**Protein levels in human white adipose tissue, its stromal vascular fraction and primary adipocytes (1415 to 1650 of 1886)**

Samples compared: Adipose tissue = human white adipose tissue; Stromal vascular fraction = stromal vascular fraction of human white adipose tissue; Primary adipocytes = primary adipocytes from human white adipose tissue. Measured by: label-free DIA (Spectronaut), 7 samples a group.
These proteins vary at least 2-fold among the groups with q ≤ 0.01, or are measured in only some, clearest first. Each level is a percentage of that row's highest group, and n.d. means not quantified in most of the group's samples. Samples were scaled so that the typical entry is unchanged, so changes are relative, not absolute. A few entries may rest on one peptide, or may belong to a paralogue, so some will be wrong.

| gene | accession | name | Adipose tissue | Stromal vascular fraction | Primary adipocytes |
| --- | --- | --- | --- | --- | --- |
| FABP4 | P15090 | Fatty acid-binding protein, adipocyte | 100 | 43 | 90 |
| AGFG2 | O95081 | Arf-GAP domain and FG repeat-containing protein 2 | 66 | 100 | 39 |
| HLA-DQA1 | P01909 | HLA class II histocompatibility antigen, DQ alpha 1 chain | 30 | 100 | n.d. |
| DSTN | P60981 | Destrin | 47 | 39 | 100 |
| GLS | O94925 | Glutaminase kidney isoform, mitochondrial | 67 | 100 | 45 |
| CNN2 | Q99439 | Calponin-2 | 79 | 100 | 38 |
| GTF2A2 | P52657 | Transcription initiation factor IIA subunit 2 | 43 | 100 | n.d. |
| IGHG4 | P01861 | Immunoglobulin heavy constant gamma 4 | 100 | 38 | n.d. |
| PCNP | Q8WW12 | PEST proteolytic signal-containing nuclear protein | 57 | 100 | 33 |
| PSMB7 | Q99436 | Proteasome subunit beta type-7 | 100 | 45 | 95 |
| SPTA1 | P02549 | Spectrin alpha chain, erythrocytic 1 | 93 | 100 | 37 |
| TNKS1BP1 | Q9C0C2 | 182 kDa tankyrase-1-binding protein | 100 | 49 | 73 |
| PFDN1 | O60925 | Prefoldin subunit 1 | 82 | 49 | 100 |
| ALG12 | Q9BV10 | Dol-P-Man:Man(7)GlcNAc(2)-PP-Dol alpha-1,6-mannosyltransferase | 94 | 100 | 40 |
| OLA1 | Q9NTK5 | Obg-like ATPase 1 | 82 | 48 | 100 |
| LDHD | Q86WU2 | Probable D-lactate dehydrogenase, mitochondrial | 64 | 39 | 100 |
| CHURC1-FNTB | B4DL54 | CHURC1-FNTB readthrough, Protein farnesyltransferase subunit beta | 59 | 46 | 100 |
| NQO2 | P16083 | Ribosyldihydronicotinamide dehydrogenase [quinone] | 100 | 41 | 87 |
| DYNC1I2 | Q13409 | Cytoplasmic dynein 1 intermediate chain 2 | 74 | 49 | 100 |
| LUZP1 | Q86V48 | Leucine zipper protein 1 | 100 | 81 | 36 |
| TOMM22 | Q9NS69 | Mitochondrial import receptor subunit TOM22 homolog | n.d. | 37 | 100 |
| GLO1 | Q04760 | Lactoylglutathione lyase | 54 | 31 | 100 |
| RPL19 | P84098 | Large ribosomal subunit protein eL19 | 36 | 57 | 100 |
| SIRT5 | Q9NXA8 | NAD-dependent protein deacylase sirtuin-5, mitochondrial | 54 | 40 | 100 |
| MPI | P34949 | Mannose-6-phosphate isomerase | 65 | 49 | 100 |
| DHRS1 | Q96LJ7 | Dehydrogenase/reductase SDR family member 1 | 93 | 43 | 100 |
| HNRNPA3 | P51991 | Heterogeneous nuclear ribonucleoprotein A3 | 56 | 100 | 38 |
| ANP32B | Q92688 | Acidic leucine-rich nuclear phosphoprotein 32 family member B | 46 | 100 | 59 |
| PPM1B | O75688 | Protein phosphatase 1B | 60 | 45 | 100 |
| TMEM222 | Q9H0R3 | Transmembrane protein 222 | n.d. | 100 | 37 |
| UROD | P06132 | Uroporphyrinogen decarboxylase | 55 | 32 | 100 |
| CARM1 | Q86X55 | Histone-arginine methyltransferase CARM1 | 100 | 68 | 38 |
| ARHGAP17 | Q68EM7 | Rho GTPase-activating protein 17 | 65 | 100 | 39 |
| FYB1 | O15117 | FYN-binding protein 1 | 28 | 100 | n.d. |
| LBR | Q14739 | Delta(14)-sterol reductase LBR | 37 | 100 | 31 |
| TUBA8 | Q9NY65 | Tubulin alpha-8 chain | 100 | 43 | 33 |
| MYBBP1A | Q9BQG0 | Myb-binding protein 1A | 55 | 100 | 41 |
| SH3D19 | Q5HYK7 | SH3 domain-containing protein 19 | 86 | 47 | 100 |
| RETREG2 | Q8NC44 | Reticulophagy regulator 2 | 100 | 88 | 39 |
| MARK2 | Q7KZI7 | Serine/threonine-protein kinase MARK2 | 55 | 100 | 44 |
| AGA | P20933 | N(4)-(beta-N-acetylglucosaminyl)-L-asparaginase | 39 | 100 | n.d. |
| ACSF2 | Q96CM8 | Medium-chain acyl-CoA ligase ACSF2, mitochondrial | 76 | 41 | 100 |
| COQ3 | Q9NZJ6 | Ubiquinone biosynthesis O-methyltransferase, mitochondrial | 68 | 36 | 100 |
| RNF14 | Q9UBS8 | E3 ubiquitin-protein ligase RNF14 | 71 | 36 | 100 |
| UBQLN2 | Q9UHD9 | Ubiquilin-2 | 100 | 58 | 43 |
| RAB33B | Q9H082 | Ras-related protein Rab-33B | 54 | 47 | 100 |
| XRN2 | Q9H0D6 | 5'-3' exoribonuclease 2 | 69 | 100 | 39 |
| DHCR7 | Q9UBM7 | 7-dehydrocholesterol reductase | 76 | 38 | 100 |
| WDR81 | Q562E7 | WD repeat-containing protein 81 | 52 | 100 | 42 |
| AKT1 | P31749 | RAC-alpha serine/threonine-protein kinase | 100 | 44 | 68 |
| SEPHS2 | Q99611 | Selenide, water dikinase 2 | 62 | 100 | 46 |
| LIG3 | P49916 | DNA ligase 3 | 41 | 100 | 36 |
| ITPK1 | Q13572 | Inositol-tetrakisphosphate 1-kinase | 89 | 43 | 100 |
| SGCB | Q16585 | Beta-sarcoglycan | 58 | 42 | 100 |
| TUBA1C | Q9BQE3 | Tubulin alpha-1C chain | 100 | 41 | n.d. |
| UBAC1 | Q9BSL1 | Ubiquitin-associated domain-containing protein 1 | 100 | 61 | 33 |
| DNAJB2 | P25686 | DnaJ homolog subfamily B member 2 | 100 | 40 | 68 |
| RPIA | P49247 | Ribose-5-phosphate isomerase | 100 | 76 | 33 |
| CYP51A1 | Q16850 | Lanosterol 14-alpha demethylase | 49 | 100 | 40 |
| SCO1 | O75880 | Protein SCO1 homolog, mitochondrial | 76 | 46 | 100 |
| LGALS9 | O00182 | Galectin-9 | 46 | 100 | n.d. |
| SGSH | P51688 | N-sulphoglucosamine sulphohydrolase | 54 | 100 | 32 |
| NUDT14 | O95848 | Uridine diphosphate glucose pyrophosphatase NUDT14 | n.d. | 36 | 100 |
| ARSD | P51689 | Arylsulfatase D | n.d. | 100 | 38 |
| TSFM | P43897 | Elongation factor Ts, mitochondrial | 48 | 51 | 100 |
| LAIR1 | Q6GTX8 | Leukocyte-associated immunoglobulin-like receptor 1 | 100 | 49 | 84 |
| ZFYVE16 | Q7Z3T8 | Zinc finger FYVE domain-containing protein 16 | 100 | 89 | 44 |
| TMEM70 | Q9BUB7 | Transmembrane protein 70, mitochondrial | n.d. | 42 | 100 |
| CDC42EP4 | Q9H3Q1 | Cdc42 effector protein 4 | 100 | 52 | 44 |
| SNRPC | P09234 | U1 small nuclear ribonucleoprotein C | 100 | 98 | 42 |
| XPC | Q01831 | DNA repair protein complementing XP-C cells | 48 | 100 | 47 |
| THUMPD1 | Q9NXG2 | THUMP domain-containing protein 1 | 52 | 100 | 33 |
| UFM1 | P61960 | Ubiquitin-fold modifier 1 | 87 | 37 | 100 |
| BCL10 | O95999 | B-cell lymphoma/leukemia 10 | 37 | 100 | n.d. |
| SAA4 | P35542 | Serum amyloid A-4 protein | 100 | 44 | 62 |
| IDH2 | P48735 | Isocitrate dehydrogenase [NADP], mitochondrial | 49 | 56 | 100 |
| EML4 | Q9HC35 | Echinoderm microtubule-associated protein-like 4 | 83 | 100 | 49 |
| HNRNPAB | Q99729 | Heterogeneous nuclear ribonucleoprotein A/B | 40 | 100 | 46 |
| AP2M1 | Q96CW1 | AP-2 complex subunit mu | 53 | 100 | 49 |
| CLMP | Q9H6B4 | CXADR-like membrane protein | 84 | 35 | 100 |
| CCDC50 | Q8IVM0 | Coiled-coil domain-containing protein 50 | 84 | 45 | 100 |
| CNPY2 | Q9Y2B0 | Protein canopy homolog 2 | 87 | 100 | 36 |
| GTF3C3 | Q9Y5Q9 | General transcription factor 3C polypeptide 3 | 68 | 100 | 42 |
| ACADM | P11310 | Medium-chain specific acyl-CoA dehydrogenase, mitochondrial | 50 | 36 | 100 |
| SEC61A1 | P61619 | Protein transport protein Sec61 subunit alpha isoform 1 | 46 | 66 | 100 |
| CPM | P14384 | Carboxypeptidase M | 60 | 45 | 100 |
| GPNMB | Q14956 | Transmembrane glycoprotein NMB | 42 | 100 | n.d. |
| HNRNPDL | O14979 | Heterogeneous nuclear ribonucleoprotein D-like | 70 | 100 | 44 |
| AP3D1 | O14617 | AP-3 complex subunit delta-1 | 40 | 100 | 83 |
| C1QBP | Q07021 | Complement component 1 Q subcomponent-binding protein, mitochondrial | 74 | 100 | 44 |
| RBM15 | Q96T37 | RNA-binding protein 15 | n.d. | 100 | 43 |
| S100A12 | P80511 | Protein S100-A12 | 32 | 100 | n.d. |
| NMT2 | O60551 | Glycylpeptide N-tetradecanoyltransferase 2 | 71 | 47 | 100 |
| MCU | Q8NE86 | Calcium uniporter protein, mitochondrial | 50 | 100 | 62 |
| RALGAPB | Q86X10 | Ral GTPase-activating protein subunit beta | 62 | 100 | 46 |
| AARSD1 | Q9BTE6 | Alanyl-tRNA editing protein Aarsd1 | 63 | 47 | 100 |
| TAPBPL | Q9BX59 | Tapasin-related protein | 49 | 38 | 100 |
| S1PR2 | O95136 | Sphingosine 1-phosphate receptor 2 | 40 | 100 | n.d. |
| SLC25A13 | Q9UJS0 | Electrogenic aspartate/glutamate antiporter SLC25A13, mitochondrial | 42 | 69 | 100 |
| POTEF | A5A3E0 | POTE ankyrin domain family member F | 52 | 100 | n.d. |
| ACAD9 | Q9H845 | Complex I assembly factor ACAD9, mitochondrial | 48 | 49 | 100 |
| PHYHD1 | Q5SRE7 | Phytanoyl-CoA dioxygenase domain-containing protein 1 | 60 | 47 | 100 |
| ENSEMBL:ENSBTAP00000031900 | ENSEMBL:ENSBTAP00000031900 | taurus) 121 kDa protein | 45 | 57 | 100 |
| PELP1 | Q8IZL8 | Proline-, glutamic acid- and leucine-rich protein 1 | 34 | 100 | 39 |
| SPTLC1 | O15269 | Serine palmitoyltransferase 1 | 44 | 100 | 47 |
| RAB32 | Q13637 | Ras-related protein Rab-32 | 60 | 100 | 39 |
| SDF2L1 | Q9HCN8 | Stromal cell-derived factor 2-like protein 1 | 46 | 100 | n.d. |
| CSNK1G1 | Q9HCP0 | Casein kinase I isoform gamma-1 | n.d. | 41 | 100 |
| ARMC1 | Q9NVT9 | Armadillo repeat-containing protein 1 | 100 | 40 | 51 |
| C2CD2 | Q9Y426 | C2 domain-containing protein 2 | 98 | 37 | 100 |
| IFIT5 | Q13325 | Interferon-induced protein with tetratricopeptide repeats 5 | 55 | 100 | 36 |
| SRSF5 | Q13243 | Serine/arginine-rich splicing factor 5 | 57 | 100 | 42 |
| COX19 | Q49B96 | Cytochrome c oxidase assembly protein COX19 | n.d. | 41 | 100 |
| LETMD1 | Q6P1Q0 | LETM1 domain-containing protein 1 | 75 | 49 | 100 |
| MT-CO2 | P00403 | Cytochrome c oxidase subunit 2 | 70 | 48 | 100 |
| COPS7B | Q9H9Q2 | COP9 signalosome complex subunit 7b | 54 | 32 | 100 |
| NUP188 | Q5SRE5 | Nucleoporin NUP188 | 53 | 100 | 47 |
| RBKS | Q9H477 | Ribokinase | 71 | 41 | 100 |
| MYO1E | Q12965 | Unconventional myosin-Ie | 76 | 100 | 38 |
| TMBIM6 | P55061 | Bax inhibitor 1 | 53 | 100 | 49 |
| RPL28 | P46779 | Large ribosomal subunit protein eL28 | 62 | 100 | 49 |
| RPL37A | P61513 | Large ribosomal subunit protein eL43 | 76 | 100 | 44 |
| SLC25A46 | Q96AG3 | Mitochondrial outer membrane protein SLC25A46 | 77 | 45 | 100 |
| SCAMP4 | Q969E2 | Secretory carrier-associated membrane protein 4 | 64 | 100 | 38 |
| YIPF6 | Q96EC8 | Protein YIPF6 | 79 | 43 | 100 |
| MX2 | P20592 | Interferon-induced GTP-binding protein Mx2 | 38 | 100 | 54 |
| DERA | Q9Y315 | Deoxyribose-phosphate aldolase | 39 | 100 | 52 |
| HSDL2 | Q6YN16 | Hydroxysteroid dehydrogenase-like protein 2 | 94 | 46 | 100 |
| COX7C | P15954 | Cytochrome c oxidase subunit 7C, mitochondrial | 64 | 43 | 100 |
| GNPAT | O15228 | Dihydroxyacetone phosphate acyltransferase | 41 | 39 | 100 |
| FGD4 | Q96M96 | FYVE, RhoGEF and PH domain-containing protein 4 | n.d. | 100 | 39 |
| PODN | Q7Z5L7 | Podocan | 100 | 48 | n.d. |
| CD82 | P27701 | CD82 antigen | 77 | 100 | 50 |
| SLC38A10 | Q9HBR0 | Solute carrier family 38 member 10 | 68 | 47 | 100 |
| TTC39C | Q8N584 | Tetratricopeptide repeat protein 39C | 100 | 37 | 84 |
| RAB27A | P51159 | Ras-related protein Rab-27A | 42 | 100 | n.d. |
| SSRP1 | Q08945 | FACT complex subunit SSRP1 | 56 | 100 | 40 |
| MSR1 | P21757 | Macrophage scavenger receptor types I and II | 39 | 100 | n.d. |
| GNG2 | P59768 | Guanine nucleotide-binding protein G(I)/G(S)/G(O) subunit gamma-2 | 100 | 46 | n.d. |
| DCAF8 | Q5TAQ9 | DDB1- and CUL4-associated factor 8 | 100 | 44 | 90 |
| ADH1B | P00325 | All-trans-retinol dehydrogenase [NAD(+)] ADH1B | 100 | 37 | 90 |
| NDUFA6 | P56556 | NADH dehydrogenase [ubiquinone] 1 alpha subcomplex subunit 6 | 42 | 51 | 100 |
| AMBP | P02760 | Protein AMBP | 34 | 100 | n.d. |
| DMAC2L | Q99766 | ATP synthase subunit s, mitochondrial | 55 | 45 | 100 |
| XPO7 | Q9UIA9 | Exportin-7 | 84 | 100 | 48 |
| ATP1B3 | P54709 | Sodium/potassium-transporting ATPase subunit beta-3 | 79 | 100 | 49 |
| TRPV2 | Q9Y5S1 | Transient receptor potential cation channel subfamily V member 2 | 39 | 100 | n.d. |
| GTF2F2 | P13984 | General transcription factor IIF subunit 2 | 49 | 100 | n.d. |
| TICAM2/TMED7 | Q86XR7 | TIR domain-containing adapter molecule 2 | 56 | 100 | 49 |
| CAB39L | Q9H9S4 | Calcium-binding protein 39-like | 35 | 61 | 100 |
| KIAA0408 | Q6ZU52 | Uncharacterized protein KIAA0408 | 50 | n.d. | 100 |
| MYD88 | Q99836 | Myeloid differentiation primary response protein MyD88 | 71 | 100 | 36 |
| RNPEP | Q9H4A4 | Aminopeptidase B | 63 | 100 | 50 |
| SFRP1 | Q8N474 | Secreted frizzled-related protein 1 | 100 | 79 | 45 |
| NUP160 | Q12769 | Nuclear pore complex protein Nup160 | 66 | 100 | 37 |
| SIN3A | Q96ST3 | Paired amphipathic helix protein Sin3a | 34 | 100 | n.d. |
| NELFA | Q9H3P2 | Negative elongation factor A | 48 | 100 | n.d. |
| HABP4 | Q5JVS0 | Intracellular hyaluronan-binding protein 4 | 68 | 45 | 100 |
| FAM98B | Q52LJ0 | Protein FAM98B | 60 | 100 | 49 |
| PPP1R14A | Q96A00 | Protein phosphatase 1 regulatory subunit 14A | 72 | 43 | 100 |
| FGL2 | Q14314 | Fibroleukin | 100 | 42 | n.d. |
| FAM180B | Q6P0A1 | Protein FAM180B | 100 | 38 | n.d. |
| FAM107B | Q9H098 | Protein FAM107B | 100 | 43 | 81 |
| MRPS14 | O60783 | Small ribosomal subunit protein uS14m | 100 | 70 | 41 |
| TMEM65 | Q6PI78 | Transmembrane protein 65 | 52 | 100 | 46 |
| ABCA6 | Q8N139 | ATP-binding cassette sub-family A member 6 | 49 | 100 | n.d. |
| CD209 | Q9NNX6 | CD209 antigen | 40 | 100 | n.d. |
| MARCKS | P29966 | Myristoylated alanine-rich C-kinase substrate | 57 | 100 | 43 |
| PTPRS | Q13332 | Receptor-type tyrosine-protein phosphatase S | 100 | 40 | 64 |
| NUDT1 | P36639 | Oxidized purine nucleoside triphosphate hydrolase | 69 | 100 | 43 |
| MBNL1 | Q9NR56 | Muscleblind-like protein 1 | 100 | 79 | 49 |
| ACAP2 | Q15057 | Arf-GAP with coiled-coil, ANK repeat and PH domain-containing protein 2 | 78 | 100 | 40 |
| SLC29A1 | Q99808 | Equilibrative nucleoside transporter 1 | 81 | 100 | 42 |
| SCPEP1 | Q9HB40 | Retinoid-inducible serine carboxypeptidase | 42 | 100 | n.d. |
| SLC4A4 | Q9Y6R1 | Electrogenic sodium bicarbonate cotransporter 1 | 46 | n.d. | 100 |
| ATP5ME | P56385 | ATP synthase F(0) complex subunit e, mitochondrial | 72 | 43 | 100 |
| SLC16A2 | P36021 | Monocarboxylate transporter 8 | 100 | 42 | 97 |
| ARAP3 | Q8WWN8 | Arf-GAP with Rho-GAP domain, ANK repeat and PH domain-containing protein 3 | 30 | 100 | n.d. |
| BNIP2 | Q12982 | BCL2/adenovirus E1B 19 kDa protein-interacting protein 2 | 41 | 100 | 49 |
| CTSB | P07858 | Cathepsin B | 77 | 100 | 48 |
| TTN | Q8WZ42 | Titin | 43 | 48 | 100 |
| POLR2I | P36954 | DNA-directed RNA polymerase II subunit RPB9 | 64 | 100 | 46 |
| PNPO | Q9NVS9 | Pyridoxine-5'-phosphate oxidase | 62 | 49 | 100 |
| IPO13 | O94829 | Importin-13 | n.d. | 100 | 43 |
| POLR2H | P52434 | DNA-directed RNA polymerases I, II, and III subunit RPABC3 | 50 | 100 | 46 |
| SNTB1 | Q13884 | Beta-1-syntrophin | 100 | 44 | 64 |
| EDC4 | Q6P2E9 | Enhancer of mRNA-decapping protein 4 | 86 | 100 | 38 |
| ALDH6A1 | Q02252 | Methylmalonate-semialdehyde/malonate-semialdehyde dehydrogenase [acylating], mitochondrial | 60 | 42 | 100 |
| STX6 | O43752 | Syntaxin-6 | 100 | 50 | 69 |
| ABCB7 | O75027 | Iron-sulfur clusters transporter ABCB7, mitochondrial | 46 | 100 | 84 |
| KIF1B | O60333 | Kinesin-like protein KIF1B | 77 | 36 | 100 |
| ACBD5 | Q5T8D3 | Acyl-CoA-binding domain-containing protein 5 | 100 | 39 | 73 |
| GOLIM4 | O00461 | Golgi integral membrane protein 4 | 41 | 100 | 43 |
| RPS13 | P62277 | Small ribosomal subunit protein uS15 | 49 | 100 | 82 |
| CAV1 | Q03135 | Caveolin-1 | 93 | 46 | 100 |
| ARID2 | Q68CP9 | AT-rich interactive domain-containing protein 2 | n.d. | 100 | 42 |
| ELAC2 | Q9BQ52 | Zinc phosphodiesterase ELAC protein 2 | 39 | 100 | n.d. |
| RPS26/RPS26P11 | P62854 | Small ribosomal subunit protein eS26 | 47 | 100 | n.d. |
| NUP43 | Q8NFH3 | Nucleoporin Nup43 | 100 | 84 | 49 |
| TARS3 | A2RTX5 | Threonine--tRNA ligase 2, cytoplasmic | 47 | 55 | 100 |
| SURF1 | Q15526 | Surfeit locus protein 1 | 50 | 63 | 100 |
| RCC2 | Q9P258 | Protein RCC2 | 38 | 100 | 44 |
| P4HB | P07237 | Protein disulfide-isomerase | 48 | 49 | 100 |
| SULT1A1 | P50225 | Sulfotransferase 1A1 | 70 | 41 | 100 |
| RBM14 | Q96PK6 | RNA-binding protein 14 | 69 | 100 | 42 |
| PLSCR4 | Q9NRQ2 | Phospholipid scramblase 4 | 57 | 100 | 41 |
| PAXX | Q9BUH6 | Protein PAXX | 73 | 100 | 38 |
| GORASP1 | Q9BQQ3 | Golgi reassembly-stacking protein 1 | 47 | 100 | 83 |
| TBCB | Q99426 | Tubulin-folding cofactor B | 92 | 100 | 48 |
| ZMAT2 | Q96NC0 | Zinc finger matrin-type protein 2 | 48 | 100 | n.d. |
| GCLC | P48506 | Glutamate--cysteine ligase catalytic subunit | 100 | 37 | 83 |
| STK10 | O94804 | Serine/threonine-protein kinase 10 | 42 | 100 | n.d. |
| FUT11 | Q495W5 | GDP-fucose protein O-fucosyltransferase 4 | n.d. | 100 | 50 |
| TPMT | P51580 | Thiopurine S-methyltransferase | 76 | 100 | 38 |
| RAC3 | P60763 | Ras-related C3 botulinum toxin substrate 3 | 47 | 100 | n.d. |
| GYS2 | P54840 | Glycogen [starch] synthase, liver | 100 | n.d. | 37 |
| SLC4A1AP | Q9BWU0 | Kanadaptin | n.d. | 100 | 39 |
| LRCH1 | Q9Y2L9 | Leucine-rich repeat and calponin homology domain-containing protein 1 | 46 | 100 | n.d. |
| RPS15 | P62841 | Small ribosomal subunit protein uS19 | 49 | 60 | 100 |
| PYROXD2 | Q8N2H3 | Pyridine nucleotide-disulfide oxidoreductase domain-containing protein 2 | 73 | 43 | 100 |
| ATXN10 | Q9UBB4 | Ataxin-10 | 62 | 100 | 37 |
| CDC42EP1 | Q00587 | Cdc42 effector protein 1 | 100 | 42 | 72 |
| PLCB3 | Q01970 | 1-phosphatidylinositol 4,5-bisphosphate phosphodiesterase beta-3 | 81 | 100 | 47 |
| ACOX1 | Q15067 | Peroxisomal acyl-coenzyme A oxidase 1 | 66 | 42 | 100 |
| ATP6V1H | Q9UI12 | V-type proton ATPase subunit H | 74 | 100 | 45 |
| APTX | Q7Z2E3 | Aprataxin | 41 | 100 | 48 |
| TUBB4B | P68371 | Tubulin beta-4B chain | 100 | 50 | 71 |
| APEH | P13798 | Acylamino-acid-releasing enzyme | 99 | 100 | 46 |
| TAF15 | Q92804 | TATA-binding protein-associated factor 2N | 89 | 100 | 47 |
| DCP1A | Q9NPI6 | mRNA-decapping enzyme 1A | 46 | 61 | 100 |
| VKORC1L1 | A0A3B3ISV4 | Isoform of Q8N0U8, Vitamin-K-epoxide reductase (warfarin-sensitive) | 69 | 48 | 100 |
| NRBP2 | Q9NSY0 | Nuclear receptor-binding protein 2 | 62 | 100 | 41 |
| MPRIP | A0A494BZV2 | Isoform of Q6WCQ1, Myosin phosphatase Rho-interacting protein | 100 | 46 | 54 |
| ERH | P84090 | Enhancer of rudimentary homolog | 58 | 100 | 49 |
| ALDH1B1 | P30837 | Aldehyde dehydrogenase X, mitochondrial | 51 | 43 | 100 |
| RGCC | Q9H4X1 | Regulator of cell cycle RGCC | 100 | 44 | 85 |